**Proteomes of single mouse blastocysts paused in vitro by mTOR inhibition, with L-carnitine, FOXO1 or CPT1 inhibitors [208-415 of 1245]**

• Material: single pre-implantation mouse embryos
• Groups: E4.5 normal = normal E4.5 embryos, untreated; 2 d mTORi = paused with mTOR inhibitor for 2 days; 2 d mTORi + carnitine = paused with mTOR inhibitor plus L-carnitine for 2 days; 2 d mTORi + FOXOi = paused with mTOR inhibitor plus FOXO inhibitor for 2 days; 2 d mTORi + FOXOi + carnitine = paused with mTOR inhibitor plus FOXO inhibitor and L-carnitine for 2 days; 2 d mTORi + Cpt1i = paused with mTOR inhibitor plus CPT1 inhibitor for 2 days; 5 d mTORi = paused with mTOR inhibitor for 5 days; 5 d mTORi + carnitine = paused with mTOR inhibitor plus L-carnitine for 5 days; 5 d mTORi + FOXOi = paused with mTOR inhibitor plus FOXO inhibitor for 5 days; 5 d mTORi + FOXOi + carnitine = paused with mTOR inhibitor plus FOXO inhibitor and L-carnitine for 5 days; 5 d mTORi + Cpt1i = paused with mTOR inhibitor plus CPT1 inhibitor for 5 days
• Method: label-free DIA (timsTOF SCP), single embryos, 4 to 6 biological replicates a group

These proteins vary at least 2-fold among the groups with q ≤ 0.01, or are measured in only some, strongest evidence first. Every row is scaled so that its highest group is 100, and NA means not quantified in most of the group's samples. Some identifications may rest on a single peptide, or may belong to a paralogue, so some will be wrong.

| gene | E4.5 normal | 2 d mTORi | 2 d mTORi + carnitine | 2 d mTORi + FOXOi | 2 d mTORi + FOXOi + carnitine | 2 d mTORi + Cpt1i | 5 d mTORi | 5 d mTORi + carnitine | 5 d mTORi + FOXOi | 5 d mTORi + FOXOi + carnitine | 5 d mTORi + Cpt1i |
| --- | --- | --- | --- | --- | --- | --- | --- | --- | --- | --- | --- |
| Nxf7 | 67 | 45 | 30 | 60 | 29 | 68 | 59 | 61 | 100 | 49 | 66 |
| Strap | 100 | 77 | 88 | 75 | 84 | 71 | 56 | 59 | 57 | 60 | 50 |
| Lmo7 | 70 | 51 | 100 | 48 | 71 | 57 | 31 | 88 | 37 | 67 | 25 |
| Cs | 71 | 78 | 79 | 100 | 96 | 71 | 46 | 51 | 69 | 72 | 53 |
| Acp3 | 41 | 44 | NA | NA | NA | 56 | 100 | 24 | NA | NA | 91 |
| Pdlim2 | 18 | NA | 19 | 24 | 16 | 21 | 44 | 23 | 57 | NA | 100 |
| Arpin | 35 | 37 | 53 | 27 | 49 | 58 | 60 | 61 | 64 | 54 | 100 |
| Slk | 46 | 57 | 54 | 75 | 69 | 65 | 81 | 68 | 97 | 100 | 90 |
| Iqgap1 | 39 | 83 | 65 | 55 | 48 | 60 | 94 | 75 | 66 | 77 | 100 |
| Slc44a4 | 49 | 66 | 24 | 24 | 21 | 100 | 73 | 28 | 15 | 13 | 40 |
| Sugt1 | 92 | 68 | 100 | 64 | 82 | 74 | 53 | 75 | 46 | 51 | 40 |
| AU018091 | 43 | 78 | 36 | 49 | 16 | 100 | NA | NA | NA | NA | 46 |
| Galk2 | 33 | 62 | 52 | 65 | 71 | 69 | 86 | 66 | 96 | 100 | 80 |
| Gsto1 | 50 | 55 | 63 | 67 | 66 | 25 | 63 | 100 | 63 | 62 | 28 |
| Snx2 | 63 | 51 | 87 | 63 | 64 | 44 | 60 | 100 | 63 | 58 | 36 |
| Mettl27 | 57 | 86 | 87 | 40 | 62 | 100 | 43 | 48 | 19 | 28 | 72 |
| Hadha | 52 | 80 | 89 | 100 | 93 | 85 | 43 | 60 | 73 | 61 | 79 |
| Lig1 | 87 | 98 | 88 | 92 | 100 | 84 | 54 | 58 | 59 | 47 | 37 |
| Pcbp2 | 100 | 99 | 90 | 94 | 80 | 87 | 45 | 56 | 58 | 48 | 43 |
| Ak4 | 68 | 68 | 79 | 78 | 100 | 66 | 36 | 49 | 43 | 70 | 35 |
| Susd2 | 44 | 61 | 41 | 30 | 25 | 41 | 100 | 50 | 32 | NA | 44 |
| Rraga | 29 | 36 | 42 | 47 | 45 | 46 | 91 | 84 | 85 | 100 | 70 |
| Glul | 50 | 50 | 57 | 28 | 31 | 44 | 100 | 73 | 39 | 41 | 39 |
| Zfp185 | 24 | 39 | 45 | 29 | 48 | 59 | 60 | 100 | 44 | 74 | 46 |
| Idh3g | 59 | 71 | 67 | 100 | 90 | 63 | 48 | 57 | 71 | 70 | 45 |
| Tpcn1 | NA | NA | 37 | NA | 28 | 34 | 64 | 100 | 50 | 18 | 38 |
| Tomm6 | 92 | 87 | 75 | 92 | 100 | 63 | 24 | 61 | 25 | NA | 21 |
| Plin3 | 32 | 100 | 95 | 82 | 85 | 81 | 39 | 65 | 46 | 50 | 40 |
| Mcm2 | 75 | 86 | 100 | 81 | 82 | 73 | 45 | 53 | 54 | 51 | 39 |
| Myo6 | 45 | 59 | 59 | 42 | 41 | 52 | 63 | 100 | 27 | 48 | 34 |
| Tcea1 | 100 | 86 | 94 | 76 | 83 | 77 | 50 | 58 | 54 | 54 | 50 |
| H1-0 | 38 | 58 | 61 | 43 | 43 | 57 | 66 | 100 | 46 | 56 | 86 |
| Cdc23 | 41 | 49 | 45 | 33 | 28 | 36 | 76 | 100 | 47 | 67 | 58 |
| Cyp51a1 | 43 | 85 | 66 | 30 | 32 | 80 | 100 | 99 | 43 | 48 | 80 |
| Gys1 | 44 | 39 | 39 | 49 | 46 | 47 | 97 | 100 | 91 | 88 | 89 |
| Nck2 | 90 | 82 | 69 | 50 | 48 | 100 | 74 | 92 | 41 | 54 | 78 |
| Uty | NA | 25 | NA | 14 | NA | 22 | NA | NA | 82 | 72 | 100 |
| Tyms | 96 | 68 | 80 | 93 | 100 | 74 | 40 | 60 | 44 | 58 | 48 |
| Krt19 | 62 | 23 | 19 | 19 | 23 | 37 | 25 | 37 | 56 | 42 | 100 |
| Nxt1 | 63 | 90 | 85 | 100 | 92 | 83 | NA | 40 | 39 | NA | 25 |
| Mrpl38 | 54 | 68 | 71 | 100 | 84 | 70 | 34 | 42 | 60 | 33 | 50 |
| Ubap2 | 100 | 67 | 74 | 85 | 74 | 66 | 53 | 46 | 66 | 49 | 48 |
| Eno2 | 38 | 85 | 77 | 100 | 76 | 91 | 36 | 65 | 75 | 43 | 41 |
| Kpna2 | 100 | 60 | 88 | 60 | 49 | 60 | 45 | 62 | 46 | 30 | NA |
| Nfatc2ip | 100 | 92 | 74 | 85 | 80 | 63 | 29 | 40 | 67 | 44 | 33 |
| Pnpo | 37 | 45 | 50 | 34 | 42 | 55 | 76 | 100 | 73 | 59 | 61 |
| Wwc2 | 37 | 48 | 71 | 62 | 79 | 48 | 56 | 71 | 62 | 100 | 57 |
| Eno1 | 43 | 58 | 51 | 62 | 52 | 66 | 66 | 100 | 96 | 79 | 56 |
| Rab18 | 61 | 65 | 51 | 52 | 45 | 60 | 100 | 56 | 75 | 76 | 91 |
| Auh | 35 | 70 | 61 | 42 | 57 | 64 | 70 | 100 | 51 | 67 | 90 |
| Tubb5 | 100 | 91 | 81 | 95 | 84 | 94 | 56 | 49 | 62 | 55 | 54 |
| Yipf4 | 69 | 63 | 62 | 38 | 29 | 49 | 100 | 83 | 65 | 51 | 85 |
| Ppp1ca | 64 | 93 | 86 | 99 | 100 | 89 | 38 | 54 | 57 | 57 | 46 |
| Aimp2 | 77 | 75 | 82 | 100 | 74 | 75 | 17 | 54 | 35 | 50 | 59 |
| S100a16 | 24 | 42 | 19 | 56 | NA | 24 | 51 | 21 | 100 | 66 | 93 |
| Tigar | 100 | 75 | 79 | 98 | 99 | 87 | 50 | 54 | 64 | 64 | 50 |
| Colgalt1 | 68 | 60 | 72 | 56 | 52 | 64 | 73 | 100 | 48 | 34 | 45 |
| Npm2 | 89 | 100 | 91 | 75 | 91 | 98 | 36 | 39 | 46 | 56 | 62 |
| Psma3 | 72 | 94 | 91 | 100 | 96 | 95 | 44 | 40 | 56 | 49 | 51 |
| Mthfd2 | 100 | 24 | 14 | 27 | NA | NA | 27 | 30 | NA | NA | NA |
| Ppl | 46 | 44 | 44 | 39 | 43 | 40 | 65 | 54 | 100 | 77 | 65 |
| Sirt2 | 41 | 52 | 59 | 51 | 53 | 61 | 65 | 100 | 58 | 85 | 63 |
| Stard10 | 45 | 100 | 83 | 83 | 68 | 86 | 38 | 39 | 39 | 45 | 47 |
| Fkbp4 | 100 | 77 | 84 | 84 | 85 | 89 | 51 | 57 | 57 | 53 | 48 |
| Ndufa4 | 32 | 34 | 37 | 46 | 48 | 47 | 56 | 43 | 54 | 55 | 100 |
| S100a6 | 13 | NA | 21 | 27 | NA | 21 | NA | 27 | 61 | 41 | 100 |
| Ldhb | 100 | 78 | 55 | 73 | 85 | 83 | 32 | 36 | 39 | 59 | 57 |
| Scly | 41 | 41 | 74 | 50 | 64 | 44 | 72 | 100 | 85 | 92 | 88 |
| Gda | 100 | 66 | 50 | 60 | 79 | 79 | 30 | 30 | 36 | 59 | 55 |
| Tbc1d15 | 91 | 82 | 93 | 56 | 49 | 82 | 86 | 100 | 55 | 57 | 70 |
| Rif1 | 100 | 79 | 90 | 60 | 83 | 56 | 59 | 49 | 60 | 49 | 32 |
| Ctnnbl1 | 87 | 94 | 87 | 86 | 100 | 97 | 39 | 46 | 51 | 42 | 51 |
| Macroh2a1 | 25 | 86 | 65 | 46 | 69 | 56 | 76 | 65 | 80 | 65 | 100 |
| Smc2 | 84 | 81 | 100 | 85 | 82 | 87 | 58 | 70 | 60 | 60 | 39 |
| Rpl17 | 49 | 88 | 81 | 95 | 100 | 81 | 36 | 38 | 40 | 45 | 44 |
| Hpse | 100 | NA | NA | 13 | 29 | 62 | 43 | NA | NA | NA | 62 |
| Acsl3 | 25 | 24 | 33 | 48 | 59 | 50 | NA | 38 | 35 | 86 | 100 |
| Myo1d | 54 | 61 | 53 | 34 | 37 | 55 | 57 | 100 | 37 | 46 | 44 |
| Rnps1 | 71 | 85 | 79 | 92 | 100 | 67 | 52 | 41 | 33 | 30 | 31 |
| Atp6v1h | 47 | 67 | 60 | 54 | 69 | 68 | 80 | 100 | 79 | 98 | 81 |
| H1f10 | 35 | 87 | 100 | 28 | 55 | 53 | 34 | 98 | 38 | 43 | 63 |
| Aldh6a1 | 45 | 53 | 100 | 58 | 88 | 51 | 51 | 100 | 43 | 80 | 42 |
| Atox1 | 51 | 54 | 43 | 54 | 45 | 54 | 91 | 76 | 100 | 83 | 88 |
| Blvrb | 35 | 42 | 69 | 38 | 48 | 49 | 59 | 100 | 49 | 65 | 56 |
| Pecr | 28 | 44 | 34 | 85 | 100 | 41 | 17 | 26 | 29 | 41 | 26 |
| Erfe | 33 | 37 | 25 | 27 | 19 | 37 | 100 | 19 | 38 | 16 | 48 |
| Clybl | 42 | 48 | 55 | 79 | 82 | 50 | 58 | 61 | 87 | 100 | 68 |
| Anxa1 | 25 | 21 | 16 | 13 | 19 | 23 | 24 | 30 | 100 | 48 | 95 |
| Nt5c | 45 | 54 | 40 | 40 | 34 | 52 | 100 | 50 | 76 | 52 | 74 |
| Miox | 100 | 47 | 46 | 52 | 62 | 74 | 29 | 31 | 25 | 48 | 45 |
| Eef2 | 84 | 86 | 94 | 100 | 81 | 81 | 41 | 44 | 60 | 45 | 40 |
| Rpl23 | 73 | 86 | 90 | 100 | 94 | 86 | 38 | 48 | 50 | 49 | 55 |
| Sars1 | 72 | 81 | 72 | 100 | 68 | 66 | 49 | 52 | 75 | 61 | 38 |
| Clns1a | 89 | 52 | 60 | 55 | 61 | 36 | 80 | 74 | 100 | 98 | 50 |
| B4galnt3 | 53 | 72 | 44 | 30 | 32 | 59 | 87 | 54 | 35 | 35 | 100 |
| Cyfip1 | 42 | 47 | 43 | 40 | 30 | 43 | 76 | 100 | 56 | 66 | 69 |
| Wipi2 | 42 | 46 | 70 | 57 | 62 | 61 | 76 | 73 | 63 | 85 | 100 |
| H2bc7/H2bc9/H2bc4/… | 33 | 84 | 93 | 89 | 100 | 97 | 45 | 62 | 55 | 52 | 67 |
| Tmem41b | 79 | 66 | 88 | 74 | 100 | 69 | 35 | 39 | 32 | 37 | 32 |
| Prrc2b | 76 | 39 | 45 | 78 | 78 | 40 | 42 | 52 | 100 | 77 | 45 |
| Dctn4 | 42 | 61 | 46 | 47 | 39 | 61 | 68 | 83 | 65 | 100 | 82 |
| Map3k19 | 70 | 81 | 84 | 100 | 85 | 94 | 43 | 50 | 51 | 49 | 56 |
| Gsn | 47 | 52 | 37 | 48 | 35 | 47 | 80 | 70 | 82 | 65 | 100 |
| Cisd1 | 62 | 73 | 73 | 86 | 100 | 69 | 34 | 39 | 34 | 51 | 40 |
| Ing3 | 35 | 40 | 36 | 18 | NA | 45 | 100 | 83 | 72 | 67 | 94 |
| Hebp1 | 33 | 35 | 55 | 41 | 63 | 54 | 63 | 48 | 56 | 88 | 100 |
| Rras | 43 | 60 | 38 | 39 | 35 | 55 | 89 | 82 | 58 | 70 | 100 |
| Slc2a3 | 45 | 62 | 66 | 51 | 38 | 73 | 97 | 88 | 51 | 60 | 100 |
| Stx3 | 74 | 66 | 43 | 62 | 53 | 60 | 100 | 77 | 94 | 82 | 100 |
| Uqcrq | 34 | 81 | 72 | 86 | 81 | 100 | 37 | 40 | 64 | 41 | 55 |
| Serpinh1 | 60 | 86 | 85 | 55 | 50 | 73 | 100 | 98 | 39 | 30 | 39 |
| Rfc4 | 78 | 78 | 100 | 92 | 96 | 83 | 41 | 64 | 47 | 45 | 41 |
| Nampt | 52 | 49 | 53 | 56 | 57 | 54 | 71 | 83 | 94 | 100 | 68 |
| Psap | 100 | 71 | 60 | 65 | 56 | 74 | 45 | 36 | 41 | 37 | 49 |
| Cops5 | 86 | 84 | 94 | 90 | 100 | 77 | 52 | 66 | 33 | 40 | 51 |
| Plod3 | 56 | 60 | 51 | 43 | 40 | 59 | 87 | 100 | 44 | 36 | 55 |
| Actbl2 | 49 | 60 | 43 | 49 | 41 | 53 | 88 | 77 | 63 | 80 | 100 |
| Tpd52l2 | 57 | 80 | 98 | 96 | 100 | 94 | 40 | 75 | 65 | 66 | 69 |
| Csrp2 | 72 | 49 | 73 | 39 | 50 | 66 | 58 | 100 | 26 | 45 | 36 |
| Mmut | 58 | 62 | 85 | 82 | 100 | 52 | 52 | 69 | 59 | 64 | 37 |
| Ndrg1 | 56 | 100 | 82 | 61 | 65 | 99 | 64 | 52 | 37 | 40 | 59 |
| Src | 46 | 59 | 51 | 48 | 49 | 57 | 95 | 99 | 81 | 79 | 100 |
| Fam25a | 83 | 59 | 67 | 95 | 76 | 23 | 18 | NA | 100 | 32 | NA |
| Ppp1r18 | 84 | 82 | 46 | 53 | 46 | 74 | 81 | 38 | 56 | 60 | 100 |
| Cct3 | 52 | 75 | 78 | 100 | 79 | 72 | 39 | 44 | 57 | 54 | 47 |
| Ctsz | 33 | 47 | 49 | 49 | 34 | 54 | 75 | 100 | 48 | 36 | 54 |
| Mad2l1 | 100 | 61 | 78 | 64 | 85 | 64 | 49 | 60 | 51 | 56 | 42 |
| Slc4a2 | 25 | 37 | 28 | 40 | 25 | 46 | 69 | 75 | 100 | 69 | 97 |
| Vwa5a | 31 | 77 | 32 | 29 | 30 | 73 | 100 | 57 | 79 | 67 | 91 |
| Rpl22 | 44 | 84 | 92 | 100 | 94 | 89 | 43 | 47 | 64 | 49 | 56 |
| Hcls1 | 51 | 79 | 35 | 58 | 42 | 56 | 100 | 63 | 83 | 83 | 78 |
| Gstm1 | 32 | 80 | 80 | 63 | 79 | 67 | 100 | 70 | 63 | 81 | 83 |
| Kpna3 | 37 | 39 | 45 | 61 | 43 | 41 | 63 | 59 | 100 | 70 | 57 |
| Gyg1 | 100 | 57 | 51 | 47 | 59 | 97 | 30 | 32 | 28 | 28 | 77 |
| Slc2a1 | 38 | 54 | 34 | 45 | 23 | 55 | 69 | 51 | 100 | 23 | 54 |
| Atp5mf | 37 | 92 | 86 | 100 | 84 | 97 | 42 | 56 | 68 | 67 | 70 |
| Foxo3 | 32 | 57 | 100 | 34 | 48 | 51 | 36 | 95 | 58 | 41 | 45 |
| Wipf1 | 88 | 78 | 54 | 46 | 42 | 74 | 76 | 62 | 39 | 61 | 100 |
| Lamp2 | 46 | 34 | 30 | 38 | 46 | 57 | 69 | 100 | 75 | 89 | 66 |
| Kdm5a | 98 | 77 | 100 | 37 | 45 | 88 | 94 | 86 | 51 | 66 | 91 |
| Acsf2 | 30 | 45 | 58 | 100 | 87 | 58 | 48 | 38 | 71 | 61 | 46 |
| Grpel1 | 94 | 66 | 80 | 92 | 100 | 64 | 46 | 47 | 66 | 64 | 54 |
| Ube2v1 | 100 | 94 | 90 | 88 | 74 | 90 | 54 | 47 | 42 | 55 | 37 |
| Ivns1abp | 63 | 20 | 100 | 64 | 82 | 40 | NA | 42 | NA | 33 | NA |
| Max | 100 | 87 | 71 | 66 | 67 | 85 | 70 | 68 | 51 | 41 | 73 |
| Ubxn6 | 40 | 45 | 44 | 35 | 30 | 59 | 73 | 87 | 46 | 40 | 100 |
| Trap1 | 87 | 68 | 75 | 86 | 100 | 67 | 47 | 64 | 72 | 74 | 46 |
| Cycs | 64 | 53 | 47 | 66 | 52 | 75 | 84 | 43 | 93 | 76 | 100 |
| Steap3 | 61 | 48 | 80 | 35 | 27 | 45 | 38 | 100 | NA | 26 | 40 |
| Hip1 | 76 | 84 | 59 | 50 | 55 | 94 | 83 | 59 | 46 | 58 | 100 |
| Psmg4 | 35 | 79 | 69 | 81 | 100 | 82 | 29 | 56 | 25 | 30 | 22 |
| Hsp90ab1 | 78 | 72 | 100 | 64 | 77 | 64 | 52 | 74 | 59 | 51 | 48 |
| Hmgn5 | 59 | 76 | 85 | 100 | 94 | 83 | 31 | 35 | 45 | 47 | 46 |
| Col4a2 | 65 | 47 | 58 | 33 | 47 | 55 | 100 | 60 | 72 | 72 | 85 |
| Rhog | 50 | 66 | 37 | 62 | 38 | 53 | 100 | 58 | 66 | 73 | 92 |
| Aars1 | 100 | 83 | 82 | 89 | 74 | 66 | 46 | 63 | 70 | 76 | 44 |
| Gnb1/Gnb2 | 69 | 100 | 93 | 76 | 74 | 89 | 43 | 63 | 52 | 50 | 65 |
| Cat | 45 | 47 | 75 | 44 | 51 | 84 | 61 | 100 | 59 | 66 | 95 |
| Tubb3 | 100 | 57 | 62 | 60 | 66 | 78 | 43 | 58 | 37 | 53 | 43 |
| Optn | 36 | 46 | 100 | 54 | 85 | 57 | 39 | 87 | 47 | 80 | 66 |
| Selenbp1 | 37 | 36 | 66 | 30 | 49 | 38 | 33 | 100 | 45 | 79 | 33 |
| Ndc80 | 42 | 21 | 19 | 20 | 19 | 32 | 86 | 55 | 57 | 62 | 100 |
| Kif13b | 49 | 70 | 63 | 65 | 58 | 67 | 73 | 91 | 93 | 100 | 80 |
| Pdlim7 | 78 | 90 | 73 | 46 | 54 | 87 | 98 | 94 | 52 | 61 | 100 |
| Rps6ka3 | 50 | 42 | 43 | 60 | 48 | 55 | 80 | 86 | 100 | 97 | 72 |
| Me1 | 32 | 43 | 29 | 40 | 50 | 62 | 64 | 100 | 67 | 68 | 82 |
| Slc35a4 | 24 | 23 | 26 | 26 | 42 | 26 | 76 | 100 | 54 | 72 | 82 |
| Sirt1 | 96 | 83 | 100 | 72 | 72 | 68 | 70 | 38 | 53 | 46 | 58 |
| Lpcat4 | 95 | 100 | 77 | 53 | 50 | 86 | 87 | 55 | 28 | 21 | 52 |
| Serhl | 40 | 49 | 69 | 56 | 81 | 75 | 36 | 60 | 53 | 63 | 100 |
| Msh2 | 80 | 91 | 100 | 79 | 88 | 75 | 61 | 56 | 72 | 52 | 48 |
| Igsf8 | NA | 10 | 43 | 47 | 61 | 100 | 29 | NA | 76 | 13 | 31 |
| Dnajc9 | 76 | 64 | 88 | 100 | 100 | 73 | 52 | 60 | 73 | 70 | 40 |
| Adk | 43 | 61 | 64 | 57 | 84 | 57 | 44 | 98 | 57 | 100 | 45 |
| Entpd1 | 94 | 100 | 49 | 45 | 51 | 83 | 70 | 43 | 35 | 38 | 62 |
| Ckmt1 | 48 | 67 | 78 | 84 | 79 | 45 | 97 | 97 | 99 | 100 | 70 |
| Mapk1 | 61 | 55 | 49 | 65 | 53 | 57 | 68 | 62 | 100 | 79 | 65 |
| Rps26 | 36 | 88 | 100 | 73 | 95 | 68 | 36 | 45 | 41 | 44 | 53 |
| Tle4 | 91 | 74 | 100 | 72 | 76 | 85 | 51 | 51 | 30 | 35 | 53 |
| Snrpf | 88 | 95 | 80 | 90 | 100 | 63 | 41 | 41 | 29 | 39 | 29 |
| Vma22 | 44 | 55 | 70 | 69 | 90 | 45 | 49 | 88 | 86 | 100 | 64 |
| Tuft1 | 59 | 60 | 97 | 42 | 64 | 54 | 77 | 100 | 49 | 69 | 99 |
| Dnmt3a | 67 | 77 | 95 | 60 | 57 | 87 | 73 | 100 | 39 | 53 | 45 |
| Eif3f | 93 | 85 | 84 | 100 | 93 | 89 | 47 | 56 | 67 | 59 | 57 |
| Aco1 | 44 | 61 | 69 | 62 | 60 | 69 | 88 | 100 | 82 | 97 | 81 |
| Ldlr | 53 | 54 | 52 | 33 | 39 | 53 | 67 | 81 | 45 | 45 | 100 |
| Pin1rt1 | 100 | 56 | 53 | 63 | 80 | 55 | NA | NA | NA | 33 | NA |
| Gnas | 43 | 52 | 48 | 53 | 55 | 72 | 71 | 100 | 68 | 84 | 87 |
| Tmem263 | NA | 82 | 77 | 63 | 100 | 87 | 22 | 66 | NA | NA | NA |
| Npepps | 64 | 79 | 51 | 65 | 47 | 57 | 100 | 68 | 94 | 76 | 97 |
| Oxsr1 | 60 | 59 | 57 | 58 | 49 | 59 | 88 | 84 | 85 | 100 | 79 |
| Slc38a4 | 44 | 48 | 34 | 29 | NA | 46 | 60 | 43 | 100 | NA | 55 |
| Pex14 | 44 | 50 | 48 | 55 | 55 | 59 | 60 | 77 | 79 | 69 | 100 |
| Pafah1b3 | 66 | 66 | 58 | 50 | 46 | 69 | 99 | 100 | 68 | 64 | 91 |
| Fkbp1a | 61 | 59 | 49 | 52 | 46 | 56 | 97 | 92 | 76 | 88 | 100 |
| Gng12 | 50 | 47 | 30 | 44 | 38 | 75 | 67 | 92 | 86 | 100 | 77 |
| Gdpd1 | 79 | 69 | 73 | 79 | 100 | 79 | 33 | 64 | 36 | 51 | 35 |
| Pkp3 | 66 | 55 | 46 | 44 | 33 | 67 | 92 | 69 | 95 | 62 | 100 |
| Stx7 | 55 | 65 | 45 | 45 | 51 | 57 | 76 | 100 | 37 | 48 | 56 |
| Dpp7 | 30 | 43 | 42 | 45 | 47 | 45 | 100 | 98 | 85 | 65 | 75 |
| Rps17 | 77 | 86 | 87 | 100 | 96 | 85 | 40 | 31 | 54 | 42 | 59 |
| Tsc22d4 | 40 | 50 | 68 | 55 | 64 | 65 | 48 | 95 | 83 | 100 | 69 |
| Pik3c2a | 76 | 88 | 42 | 46 | 40 | 77 | 66 | 46 | 39 | 42 | 100 |
| Reep5 | 91 | 77 | 37 | 55 | 39 | 60 | 100 | 54 | 66 | 78 | 98 |
| Incenp | 100 | 30 | 55 | 29 | 33 | 18 | 41 | 51 | 26 | 27 | NA |
| Tdrp | 74 | 80 | 70 | 53 | 54 | 76 | 74 | 68 | 43 | 57 | 100 |
| Rps24 | 30 | 100 | 96 | 82 | 61 | 63 | 31 | 36 | 38 | 29 | 42 |
| Shroom2 | 47 | 49 | 71 | 67 | 98 | 70 | 60 | 74 | 77 | 100 | 79 |